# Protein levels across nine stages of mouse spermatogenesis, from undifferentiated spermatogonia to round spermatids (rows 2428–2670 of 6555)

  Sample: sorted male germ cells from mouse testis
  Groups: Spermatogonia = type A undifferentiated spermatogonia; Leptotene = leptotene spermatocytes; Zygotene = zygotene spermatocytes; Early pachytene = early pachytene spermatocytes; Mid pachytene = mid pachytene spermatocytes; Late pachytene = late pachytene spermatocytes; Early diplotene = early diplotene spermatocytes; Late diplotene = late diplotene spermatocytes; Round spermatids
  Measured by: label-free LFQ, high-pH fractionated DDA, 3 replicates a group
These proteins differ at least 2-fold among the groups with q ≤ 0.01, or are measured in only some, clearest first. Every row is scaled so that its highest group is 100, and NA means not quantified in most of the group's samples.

| symbol | accession | Spermatogonia | Leptotene | Zygotene | Early pachytene | Mid pachytene | Late pachytene | Early diplotene | Late diplotene | Round spermatids |
| --- | --- | --- | --- | --- | --- | --- | --- | --- | --- | --- |
| Pole2 | O54956 | 31 | 100 | 32 | 14 | 6 | 3 | NA | NA | 3 |
| Iqce | Q6PCQ0 | 18 | NA | NA | 12 | 56 | 100 | 74 | 52 | 84 |
| Sfxn3 | Q91V61 | 100 | 41 | 42 | 38 | 12 | 8 | 15 | 10 | 39 |
| Pigt | Q8BXQ2 | 23 | 42 | 91 | 100 | 64 | 61 | 85 | 68 | 59 |
| Atpaf2 | Q91YY4 | 15 | 85 | 100 | 96 | 78 | 59 | 79 | 79 | 57 |
| Bop1 | P97452 | 100 | 88 | 78 | 67 | 46 | 35 | 30 | 25 | 35 |
| Sirt7 | Q8BKJ9 | 5 | 48 | 100 | 16 | 9 | 3 | 7 | NA | NA |
| Uqcrb | Q9D855 | 28 | 45 | 61 | 67 | 65 | 63 | 80 | 100 | 83 |
| Ppp1r9b | Q6R891 | 100 | 69 | 47 | 33 | 16 | 14 | 33 | 76 | 79 |
| Snx2 | Q9CWK8 | 77 | 100 | 95 | 86 | 71 | 52 | 40 | 30 | 41 |
| Golga3 | P55937 | 28 | 64 | 86 | 76 | 85 | 73 | 87 | 91 | 100 |
| Washc5 | Q8C2E7 | 100 | 74 | 89 | 73 | 34 | 32 | 16 | 19 | 26 |
| Nnt | Q61941 | 100 | NA | 2 | 6 | 3 | NA | 2 | 1 | 7 |
| Lman2l | P59481 | 14 | 41 | 71 | 100 | 37 | 27 | 42 | 53 | 79 |
| Rpe | Q8VEE0 | 11 | 67 | 100 | 69 | 47 | 59 | 47 | 52 | 64 |
| Tnrc18 | Q80WC3 | 24 | 100 | 34 | 9 | 15 | NA | 3 | 4 | 5 |
| Numbl | O08919 | 86 | 100 | 66 | 50 | 8 | 24 | 30 | 22 | NA |
| Ndufb6 | Q3UIU2 | 30 | 18 | 43 | 41 | 51 | 50 | 68 | 100 | 63 |
| Pgrmc1 | O55022 | 64 | 47 | 100 | 92 | 43 | 27 | 28 | 21 | 38 |
| Rhebl1 | Q9D8T3 | 100 | 66 | NA | NA | 7 | 4 | NA | 21 | 12 |
| Hdac2 | P70288 | 100 | 80 | 59 | 68 | 47 | 34 | 31 | 31 | 27 |
| Chtop | Q9CY57 | 35 | 27 | 32 | 46 | 95 | 97 | 73 | 100 | 85 |
| Mdh2 | P08249 | 100 | 70 | 88 | 74 | 37 | 28 | 28 | 35 | 36 |
| Wdr53 | Q9DB94 | 12 | NA | 10 | 14 | 20 | 34 | 30 | 69 | 100 |
| Tut4 | B2RX14 | 34 | 100 | 91 | 55 | 29 | 25 | 23 | 26 | 32 |
| Rnf7 | Q9WTZ1 | 25 | 14 | 16 | 12 | 41 | 90 | 54 | 55 | 100 |
| Pdcd2 | P46718 | 74 | 100 | 30 | 18 | 29 | 27 | 22 | 22 | 19 |
| Eed | Q921E6 | 62 | 76 | 100 | 95 | 65 | 41 | 41 | 32 | 26 |
| Slc25a11 | Q9CR62 | 100 | 34 | 74 | 66 | 21 | 15 | 11 | 13 | 12 |
| Fhod1 | Q6P9Q4 | 82 | 67 | 32 | 21 | 31 | 49 | 73 | 98 | 100 |
| Mdp1 | Q9D967 | 15 | 100 | 73 | 55 | 39 | 27 | 22 | 26 | 29 |
| Tubb4b | P68372 | 75 | 68 | 47 | 29 | 44 | 58 | 66 | 100 | 89 |
| Sdccag8 | Q80UF4 | NA | NA | 5 | 6 | 14 | 8 | 68 | 100 | 86 |
| Ciao2a | Q9DCL2 | 42 | 30 | 19 | 29 | 71 | 99 | 100 | 85 | 71 |
| Cisd3 | B1AR13 | 100 | 24 | 9 | 12 | 20 | 36 | 31 | 40 | 68 |
| Tax1bp1 | Q3UKC1 | 26 | 37 | 61 | 77 | 69 | 70 | 63 | 96 | 100 |
| Acap2 | Q6ZQK5 | 100 | 12 | 11 | 30 | 51 | 62 | 48 | 23 | 17 |
| Ccdc97 | Q9DBT3 | 30 | 28 | 12 | 31 | 85 | 100 | 73 | 88 | 75 |
| Cdh3 | P10287 | 100 | 6 | NA | 9 | NA | NA | NA | 5 | NA |
| Crkl | P47941 | 100 | 83 | 39 | 32 | 22 | 19 | 18 | 19 | 27 |
| Abcb8 | Q9CXJ4 | 28 | 20 | 30 | 33 | 47 | 63 | 73 | 100 | 80 |
| Ywhah | P68510 | 100 | 72 | 46 | 47 | 39 | 23 | 26 | 19 | 30 |
| Ebp | P70245 | 100 | 36 | 35 | 33 | 14 | 7 | 7 | 10 | 46 |
| Ckap2 | Q3V1H1 | 26 | 28 | 31 | 38 | 60 | 78 | 94 | 100 | 41 |
| Slc30a4 | O35149 | 7 | 23 | 100 | 80 | 9 | 13 | NA | NA | NA |
| Map2k5 | Q9WVS7 | 23 | 21 | 23 | 33 | 63 | 83 | 100 | 100 | 68 |
| Pole4 | Q9CQ36 | 83 | 90 | 100 | 57 | 93 | 53 | 14 | NA | 22 |
| Safb | D3YXK2 | 32 | 37 | 32 | 38 | 64 | 79 | 95 | 100 | 84 |
| Pacs2 | Q3V3Q7 | 60 | 54 | 98 | 100 | 84 | 36 | 15 | 23 | 58 |
| Por | P37040 | 50 | 43 | 100 | 85 | 41 | 35 | 29 | 30 | 28 |
| Stmn1 | P54227 | 45 | 49 | 27 | 42 | 70 | 73 | 100 | 79 | 98 |
| Gas2l1 | Q8JZP9 | 36 | 14 | 13 | 9 | 9 | 12 | 14 | 18 | 100 |
| Ripk1 | Q60855 | 100 | 8 | NA | 5 | 13 | 12 | 14 | 19 | 15 |
| Nipbl | Q6KCD5 | 33 | 30 | 100 | 84 | 70 | 76 | 78 | 81 | 52 |
| Mycbpap | Q5SUV2 | 13 | 10 | 12 | 22 | 6 | 24 | 45 | 65 | 100 |
| Stxbp5 | Q8K400 | 21 | 100 | 76 | 61 | 50 | 55 | 53 | 40 | 45 |
| Gsta1 | P13745 | 100 | 23 | 8 | 12 | 4 | NA | 5 | NA | 9 |
| Naa11 | Q3UX61 | 16 | 71 | 33 | 38 | 29 | 76 | 98 | 100 | 87 |
| Igf2bp3 | Q9CPN8 | 100 | 28 | 23 | 31 | 72 | 69 | 70 | 89 | 81 |
| Cul5 | Q9D5V5 | 29 | 77 | 53 | 40 | 41 | 54 | 64 | 69 | 100 |
| Taf6 | Q62311 | 27 | 75 | 100 | 81 | 55 | 50 | 50 | 58 | 58 |
| Zmym2 | Q9CU65 | 30 | 38 | 34 | 53 | 87 | 100 | 95 | 65 | 59 |
| Sh3gl1 | Q62419 | 33 | 39 | 29 | 41 | 64 | 70 | 66 | 92 | 100 |
| Mlst8 | Q9DCJ1 | 72 | 100 | 38 | 31 | 26 | 24 | 11 | 7 | 14 |
| Bltp3b | A2RSJ4 | 23 | 64 | 64 | 63 | 63 | 66 | 66 | 74 | 100 |
| Pkn2 | Q8BWW9 | 53 | 100 | 89 | 34 | 8 | 4 | 6 | 14 | 18 |
| Dnajc21 | E9Q8D0 | 22 | 60 | 100 | 70 | 45 | 33 | 23 | 20 | 32 |
| Phb1 | P67778 | 95 | 82 | 100 | 81 | 40 | 31 | 29 | 31 | 30 |
| Golt1b | Q9CR60 | 15 | 24 | 100 | 88 | 34 | 36 | 36 | 42 | 31 |
| Smim8 | Q9CQQ0 | 7 | 12 | 36 | 89 | 69 | 68 | 66 | 100 | 52 |
| Cfap54 | Q8C6S9 | NA | NA | 10 | 17 | 30 | 83 | 100 | 96 | 58 |
| Soat1 | Q61263 | 100 | 31 | 14 | 53 | 86 | 53 | 50 | 56 | 88 |
| Zfp292 | Q9Z2U2 | 100 | 4 | 8 | 12 | 12 | NA | 53 | 54 | NA |
| Ddx42 | Q810A7 | 59 | 30 | 49 | 63 | 100 | 96 | 88 | 89 | 78 |
| Iscu | Q9D7P6 | 27 | 17 | 54 | 59 | 90 | 100 | 96 | 99 | 96 |
| Borcs6 | Q9D6W8 | 13 | 27 | 31 | 37 | 35 | 47 | 91 | 100 | 92 |
| Lmf2 | Q8C3X8 | 24 | 25 | 33 | 33 | 52 | 53 | 100 | 93 | 100 |
| Rbm4 | Q8C7Q4 | 73 | 100 | 32 | 23 | NA | NA | NA | NA | 10 |
| Orc2 | Q60862 | 62 | 100 | 7 | 18 | 35 | 47 | 50 | 36 | 30 |
| Dnal1 | Q05A62 | 14 | 3 | 10 | 11 | 15 | 31 | 36 | 76 | 100 |
| Msl1 | Q6PDM1 | 45 | NA | 11 | 28 | 61 | 48 | 48 | 79 | 100 |
| Apoo | Q9DCZ4 | 33 | 69 | 100 | 90 | 33 | 18 | 24 | 26 | 31 |
| Gtse1 | Q8R080 | 26 | 30 | 30 | 36 | 66 | 77 | 73 | 100 | 42 |
| Kctd9 | Q80UN1 | 20 | 100 | 78 | 35 | 21 | 18 | 10 | 13 | 14 |
| Atg14 | Q8CDJ3 | 93 | 100 | 43 | 32 | 19 | 28 | 23 | 16 | 25 |
| Cep63 | Q3UPP8 | 12 | 14 | 20 | 16 | 18 | 38 | 40 | 31 | 100 |
| Polg2 | Q9QZM2 | 100 | 17 | 38 | 21 | 19 | 9 | 16 | 15 | 5 |
| Myh14 | Q6URW6 | 100 | 24 | 45 | 55 | 10 | 5 | 9 | 7 | 26 |
| Fkbp15 | Q6P9Q6 | 61 | 100 | 88 | 59 | 26 | 7 | 7 | 6 | 13 |
| Jade2 | Q6ZQF7 | 100 | 3 | NA | 2 | NA | NA | NA | NA | NA |
| St7 | Q99M96 | 4 | 9 | 92 | 100 | 47 | 11 | 34 | 27 | 8 |
| Cnot6l | Q8VEG6 | 69 | 78 | 80 | 100 | 33 | 27 | 13 | 11 | 11 |
| Ubxn6 | Q99PL6 | 39 | 37 | 29 | 44 | 72 | 74 | 72 | 84 | 100 |
| Galt | Q03249 | 93 | 100 | 52 | 49 | 37 | 18 | 31 | 19 | 32 |
| Map2 | P20357 | 100 | 25 | 24 | 24 | 8 | 6 | 27 | 11 | 34 |
| Rad54l2 | Q99NG0 | 33 | 47 | 100 | 96 | 42 | 36 | 29 | 14 | 10 |
| Npl | Q9DCJ9 | 100 | 37 | 37 | 33 | 26 | 24 | 16 | 16 | 25 |
| Wdr26 | Q8C6G8 | 39 | 29 | 36 | 53 | 95 | 75 | 70 | 81 | 100 |
| Trmt6 | Q8CE96 | 100 | 76 | 56 | 46 | 41 | 23 | 7 | 37 | 20 |
| Snx25 | Q3ZT31 | 12 | 16 | 23 | 30 | 34 | 40 | 76 | 100 | 73 |
| Dusp12 | Q9D0T2 | 8 | 100 | 46 | 24 | 13 | NA | 6 | 5 | 6 |
| Cox5a | P12787 | 54 | 25 | 28 | 36 | 52 | 58 | 67 | 100 | 85 |
| Mtdh | Q80WJ7 | 51 | 100 | 72 | 55 | 7 | 5 | 5 | 5 | 32 |
| Csnk2a1 | Q60737 | 100 | 75 | 55 | 48 | 47 | 33 | 30 | 27 | 27 |
| Csnk1g3 | Q8C4X2 | 26 | 58 | 94 | 100 | 33 | 17 | 12 | 13 | 19 |
| Pikfyve | Q9Z1T6 | 27 | 70 | 100 | 68 | 28 | 29 | 26 | 25 | 31 |
| Rcc1 | Q8VE37 | 100 | 60 | 59 | 53 | 38 | 25 | 24 | 29 | 30 |
| Ocrl | Q6NVF0 | 100 | 53 | 83 | 80 | 23 | 6 | NA | NA | 5 |
| H1-2 | P15864 | 32 | 84 | 100 | 80 | 39 | 28 | 44 | 32 | 40 |
| Necap2 | Q9D1J1 | 58 | 46 | 19 | 22 | 66 | 73 | 76 | 100 | 100 |
| Vrk3 | Q8K3G5 | 25 | 20 | 29 | 25 | 31 | 50 | 58 | 80 | 100 |
| Bbs4 | Q8C1Z7 | 20 | 31 | 29 | 32 | 53 | 74 | 88 | 100 | 96 |
| Snapc4 | Q8BP86 | 89 | 100 | 17 | 11 | 15 | 10 | 2 | NA | 6 |
| Acbd5 | Q5XG73 | 45 | 100 | 88 | 85 | 36 | 23 | 16 | 33 | 80 |
| Q8BPC6 | Q8BPC6 | NA | NA | NA | 2 | NA | NA | NA | NA | 100 |
| Tcf3 | P15806 | 100 | 23 | 3 | NA | NA | NA | NA | NA | NA |
| Kdm2a | P59997 | 58 | 87 | 100 | 53 | 31 | 34 | 26 | 29 | 22 |
| Fndc11 | Q80WB0 | NA | NA | NA | 4 | 4 | NA | NA | 3 | 100 |
| Epdr1 | Q99M71 | 100 | NA | NA | NA | NA | NA | NA | 2 | NA |
| Tuba3a | P05214 | 74 | 89 | 50 | 31 | 43 | 58 | 83 | 95 | 100 |
| Cdkl3 | Q8BLF2 | 6 | NA | 34 | 26 | 45 | 92 | 85 | 94 | 100 |
| Pycr1 | Q922W5 | 71 | 99 | 100 | 57 | 13 | 15 | 11 | 11 | NA |
| Cdc42 | P60766 | 100 | 24 | 31 | 30 | 47 | 46 | 32 | 28 | 29 |
| Rrp1b | Q91YK2 | 84 | 86 | 100 | 71 | 41 | 35 | 28 | 24 | 25 |
| Lypla2 | Q9WTL7 | 100 | 41 | 19 | 16 | 34 | 38 | 31 | 34 | 33 |
| Lman2 | Q9DBH5 | 28 | 30 | 83 | 100 | 72 | 60 | 60 | 62 | 81 |
| Etfdh | Q921G7 | 100 | 62 | 69 | 65 | 30 | 26 | 21 | 24 | 29 |
| Hsd17b8 | P50171 | 18 | 35 | 46 | 51 | 60 | 76 | 92 | 100 | 93 |
| Gspt2 | Q149F3 | 100 | 47 | 17 | 8 | 11 | 8 | NA | NA | 3 |
| Hsp90b1 | P08113 | 31 | 34 | 54 | 67 | 60 | 58 | 74 | 98 | 100 |
| Tdp2 | Q9JJX7 | 100 | 98 | 81 | 28 | 32 | 23 | 6 | 15 | 33 |
| Sgk3 | Q9ERE3 | 100 | 16 | 19 | 7 | 4 | 8 | 14 | 22 | 13 |
| Ppp6r2 | Q8R3Q2 | 6 | 6 | 3 | 3 | 1 | 2 | 2 | 5 | 100 |
| Micu1 | Q8VCX5 | 32 | 20 | 33 | 47 | 100 | 58 | NA | 8 | 30 |
| Grpel1 | Q99LP6 | 100 | 26 | 35 | 43 | 52 | 57 | 66 | 75 | 49 |
| Decr1 | Q9CQ62 | 35 | 100 | 84 | 79 | 43 | 37 | 37 | 30 | 31 |
| Ciapin1 | Q8WTY4 | 50 | 27 | 28 | 29 | 63 | 73 | 72 | 100 | 87 |
| Fkbp3 | Q62446 | 83 | 100 | 83 | 70 | 59 | 40 | 35 | 31 | 42 |
| Spats1 | A2RRY8 | NA | NA | NA | NA | 15 | 47 | 78 | 100 | 44 |
| Pdpk1 | Q9Z2A0 | 25 | 78 | 100 | 81 | 54 | 34 | 33 | 28 | 44 |
| Lhpp | Q9D7I5 | 62 | 100 | 46 | 34 | 35 | 22 | 20 | 19 | 21 |
| Casp9 | Q8C3Q9 | 100 | 22 | 15 | 14 | 12 | 18 | 13 | 12 | 13 |
| Nom1 | Q3UFM5 | 52 | 100 | 50 | 59 | 30 | 23 | 8 | 3 | 7 |
| Scyl3 | Q9DBQ7 | 10 | 16 | 22 | 26 | 58 | 67 | 60 | 100 | 85 |
| Troap | B7ZNG4 | 9 | 6 | 10 | 8 | 23 | 53 | 86 | 100 | 18 |
| Arpc3 | Q9JM76 | 100 | 50 | 55 | 50 | 32 | 32 | 27 | 26 | 32 |
| Lyzl6 | Q9DA11 | NA | 1 | NA | 3 | NA | NA | NA | NA | 100 |
| Osbpl2 | Q8BX94 | 83 | 60 | 100 | 70 | 34 | 15 | NA | NA | 33 |
| Alkbh6 | Q8K2U2 | 23 | 23 | 21 | 19 | 69 | 99 | 100 | 77 | 85 |
| Pitpnb | P53811 | 100 | 46 | 57 | 35 | 20 | 21 | 21 | 26 | 28 |
| Ptgr3 | Q8BGC4 | 100 | 19 | 16 | 21 | 3 | 15 | 14 | 7 | 27 |
| Srrm2 | Q8BTI8 | 32 | 45 | 48 | 77 | 97 | 97 | 97 | 100 | 83 |
| Mccc1 | Q99MR8 | 100 | 10 | 10 | 10 | 9 | 10 | 9 | 13 | 12 |
| Pomt2 | Q8BGQ4 | 4 | 18 | 21 | 21 | 23 | 24 | 34 | 48 | 100 |
| Pdcd4 | Q61823 | 32 | 51 | 34 | 31 | 65 | 73 | 70 | 77 | 100 |
| Ncaph2 | Q8BSP2 | 59 | 100 | 86 | 64 | 38 | 33 | 20 | 19 | 23 |
| Ag2 | Q3UPL5 | 8 | NA | NA | NA | 28 | 100 | 50 | 39 | 78 |
| Top2a | Q01320 | 31 | 47 | 99 | 100 | 81 | 75 | 73 | 80 | 44 |
| Aldh4a1 | Q8CHT0 | 58 | 100 | 88 | 85 | 35 | 28 | 31 | 30 | 34 |
| Lig3 | P97386 | 32 | 33 | 43 | 50 | 71 | 79 | 83 | 100 | 95 |
| Xpo6 | Q924Z6 | 23 | 29 | 32 | 41 | 60 | 81 | 89 | 66 | 100 |
| Camk1 | Q91YS8 | 100 | 10 | 4 | 2 | NA | NA | NA | 7 | NA |
| Bub3 | Q9WVA3 | 61 | 42 | 29 | 49 | 87 | 95 | 93 | 100 | 85 |
| Adprs | Q8CG72 | 78 | 100 | 61 | 41 | 26 | 22 | 12 | 12 | 17 |
| Med21 | Q9CQ39 | 100 | 6 | NA | NA | 83 | 55 | 46 | 11 | 42 |
| Arfgap2 | Q99K28 | 51 | 53 | 27 | 34 | 70 | 93 | 94 | 100 | 72 |
| Glrx3 | Q9CQM9 | 71 | 46 | 32 | 32 | 61 | 65 | 82 | 82 | 100 |
| Tmem245 | B1AZA5 | 22 | 63 | 100 | 82 | 29 | 20 | 15 | 15 | 7 |
| Ube2c | Q9D1C1 | 100 | 51 | 22 | 37 | 10 | 13 | 12 | 15 | 13 |
| Atg16l1 | Q8C0J2 | 99 | 100 | 96 | 78 | 50 | 30 | 28 | 25 | 30 |
| Ugdh | O70475 | 100 | 34 | 22 | 25 | 9 | 5 | NA | 7 | NA |
| Apmap | Q9D7N9 | 27 | 51 | 85 | 100 | 56 | 44 | 38 | 36 | 32 |
| Maco1 | Q7TQE6 | 64 | 61 | 100 | 55 | 30 | 26 | 27 | 20 | 24 |
| Fyn | P39688 | 100 | 23 | 33 | 16 | 4 | NA | NA | NA | NA |
| Ero1a | Q8R180 | 38 | 75 | 100 | 92 | 39 | 32 | 25 | 30 | 30 |
| Poli | Q6R3M4 | 18 | 5 | 18 | 36 | 100 | 92 | 16 | 12 | 64 |
| Ncaph | Q8C156 | 100 | 76 | 30 | 40 | 32 | 23 | 11 | 19 | 29 |
| Ube2o | Q6ZPJ3 | 88 | 100 | 55 | 50 | 48 | 38 | 35 | 30 | 43 |
| Vps35 | Q9EQH3 | 30 | 68 | 63 | 73 | 91 | 88 | 100 | 92 | 99 |
| Mettl22 | Q8R1C6 | 14 | 22 | 32 | 34 | 49 | 65 | 89 | 100 | 92 |
| Xpnpep1 | Q6P1B1 | 63 | 43 | 30 | 32 | 55 | 71 | 55 | 49 | 100 |
| Eps8 | Q08509 | 100 | 10 | 20 | 12 | 8 | 4 | 3 | 12 | 3 |
| Stx12 | Q9ER00 | 20 | 48 | 81 | 59 | 66 | 94 | 100 | 92 | 85 |
| Rdh13 | Q8CEE7 | 91 | 66 | 100 | 59 | 24 | 21 | 22 | 20 | 22 |
| Tcf25 | Q8R3L2 | 100 | 15 | 5 | 4 | 3 | NA | 7 | NA | 4 |
| Dnajb6 | O54946 | 36 | 22 | 25 | 38 | 69 | 67 | 95 | 100 | 79 |
| Txndc2 | Q6P902 | NA | NA | <1 | 3 | NA | NA | NA | NA | 100 |
| Gm11992 | Q5SS90 | 2 | NA | NA | NA | 6 | 27 | 55 | 100 | 61 |
| Usp48 | Q3V0C5 | 73 | 100 | 87 | 57 | 33 | 25 | 29 | 68 | 90 |
| Tsnaxip1 | Q99P25 | NA | NA | NA | NA | 8 | 38 | 57 | 100 | 56 |
| Qki | Q9QYS9 | 28 | 28 | 27 | 36 | 71 | 96 | 98 | 100 | 72 |
| Uqcr10 | Q8R1I1 | 25 | 43 | 76 | 68 | 79 | 100 | 61 | 88 | 56 |
| Rprd2 | Q6NXI6 | 48 | 28 | 28 | 38 | 59 | 72 | 78 | 100 | 70 |
| Parn | Q8VDG3 | 91 | 100 | 78 | 59 | 49 | 26 | 20 | 19 | 26 |
| Dcakd | Q8BHC4 | 100 | 62 | 96 | 79 | 38 | 36 | 30 | 27 | 27 |
| Ewsr1 | Q61545 | 43 | 32 | 30 | 43 | 67 | 85 | 85 | 100 | 100 |
| Tlcd4 | Q8CGF5 | 5 | 33 | 100 | 74 | 34 | 18 | 13 | 21 | 34 |
| Cap1 | P40124 | 60 | 39 | 30 | 32 | 64 | 79 | 79 | 87 | 100 |
| Atad2 | Q8CDM1 | 47 | 87 | 100 | 54 | 66 | 61 | 46 | 30 | 40 |
| Diaph3 | Q9Z207 | 22 | 43 | 44 | 42 | 100 | 76 | 47 | 31 | 32 |
| Uggt1 | Q6P5E4 | 42 | 63 | 100 | 85 | 47 | 34 | 32 | 37 | 35 |
| Lgalsl | Q8VED9 | 100 | 68 | 22 | 18 | 9 | NA | NA | NA | NA |
| Specc1l | Q2KN98 | 100 | 38 | 17 | 28 | 8 | 7 | 17 | 66 | 74 |
| Ywhab | Q9CQV8 | 100 | 66 | 42 | 41 | 28 | 21 | 23 | 22 | 31 |
| Rabepk | Q8VCH5 | 34 | 21 | 23 | 26 | 43 | 40 | 52 | 68 | 100 |
| Pus7l | Q8CE46 | 100 | 16 | 10 | 11 | 13 | 13 | 12 | 10 | 8 |
| Rftn1 | Q6A0D4 | 51 | 100 | 49 | 29 | 8 | NA | 46 | 55 | 47 |
| Sun3 | Q5SS91 | 3 | NA | 6 | NA | NA | NA | NA | NA | 100 |
| Tubgcp6 | G5E8P0 | 38 | 100 | 39 | 44 | 20 | 7 | NA | 7 | 10 |
| Tardbp | Q921F2 | 33 | 27 | 26 | 34 | 66 | 53 | 65 | 100 | 69 |
| Ccin | Q8CDE2 | NA | 18 | 8 | 6 | 5 | 19 | 22 | 19 | 100 |
| Nsmce3 | Q9CPR8 | 20 | 33 | 22 | 27 | 45 | 70 | 99 | 100 | 74 |
| Fsip2 | A2ARZ3 | 6 | 2 | 4 | 4 | 25 | 37 | 31 | 48 | 100 |
| Tmem131 | O70472 | 89 | 40 | 66 | 100 | 71 | 50 | 39 | 8 | 25 |
| Dtnb | O70585 | 31 | 100 | 82 | 23 | 8 | 7 | 4 | 6 | 7 |
| Sipa1l1 | Q8C0T5 | 100 | 58 | 8 | 10 | 2 | 5 | NA | NA | 7 |
| Lamtor3 | O88653 | 30 | 81 | 100 | 64 | 28 | 28 | 21 | 25 | 30 |
| Trip12 | G5E870 | 62 | 30 | 39 | 49 | 52 | 49 | 68 | 100 | 71 |
| Rrp1 | P56183 | 67 | 100 | 74 | 52 | 41 | 36 | 29 | 16 | 26 |
| Hip1r | Q9JKY5 | 88 | 33 | 31 | 41 | 74 | 89 | 100 | 87 | 83 |
| Fpgs | P48760 | 65 | 100 | 7 | 11 | 13 | 2 | 2 | 1 | 25 |
| Tbcb | Q9D1E6 | 34 | 33 | 25 | 22 | 42 | 54 | 66 | 75 | 100 |
| Nat9 | Q3UG98 | 23 | 30 | 32 | 28 | 54 | 72 | 100 | 92 | 76 |
| Camk2g | Q923T9 | 100 | 94 | 89 | 70 | 28 | 18 | 8 | 6 | 14 |
| Kbtbd8 | Q3UQV5 | 32 | 18 | 24 | 19 | 43 | 87 | 95 | 100 | 68 |
| Aagab | Q8R2R3 | 12 | 100 | 5 | 3 | NA | NA | NA | NA | NA |
| Mapkapk2 | P49138 | 100 | 64 | 34 | 26 | 16 | 9 | 5 | NA | 5 |
| Camsap3 | Q80VC9 | 100 | 4 | 4 | 3 | 2 | 4 | 15 | 2 | 14 |
| Pms2 | P54279 | 37 | 100 | 54 | 17 | NA | NA | NA | NA | 4 |
| Uqcrfs1 | Q9CR68 | 35 | 30 | 62 | 68 | 71 | 64 | 83 | 95 | 100 |
| Kdm3b | Q6ZPY7 | 92 | 60 | 53 | 74 | 100 | 66 | 39 | 25 | 36 |
| Htra2 | Q9JIY5 | 27 | 50 | 87 | 78 | 74 | 78 | 96 | 97 | 100 |
| Arfip2 | Q8K221 | 20 | 85 | 100 | 80 | 35 | 17 | 28 | 31 | 33 |
| Uri1 | Q3TLD5 | 80 | 100 | 76 | 59 | 48 | 35 | 19 | 13 | 51 |
| Recql4 | Q75NR7 | 16 | 27 | 9 | 20 | 100 | 72 | 35 | 59 | 58 |
| Prdm9 | Q96EQ9 | NA | 100 | 97 | 11 | 19 | NA | NA | 29 | 4 |
| Trim13 | Q9CYB0 | 16 | 16 | 20 | 61 | 54 | 75 | 99 | 100 | 92 |
| Ecpas | Q6PDI5 | 100 | 99 | 79 | 56 | 49 | 44 | 37 | 32 | 41 |
| Etfa | Q99LC5 | 63 | 89 | 100 | 73 | 36 | 28 | 33 | 36 | 40 |
| Acin1 | Q9JIX8 | 33 | 44 | 34 | 56 | 88 | 98 | 99 | 100 | 79 |
| Map2k1 | P31938 | 100 | 99 | 75 | 30 | 15 | 11 | 9 | 8 | 14 |
| Phkg2 | Q9DB30 | 51 | 100 | 49 | 32 | 37 | 29 | 18 | 14 | 17 |
| Arnt | P53762 | 61 | 100 | 38 | 59 | 30 | 10 | NA | NA | 9 |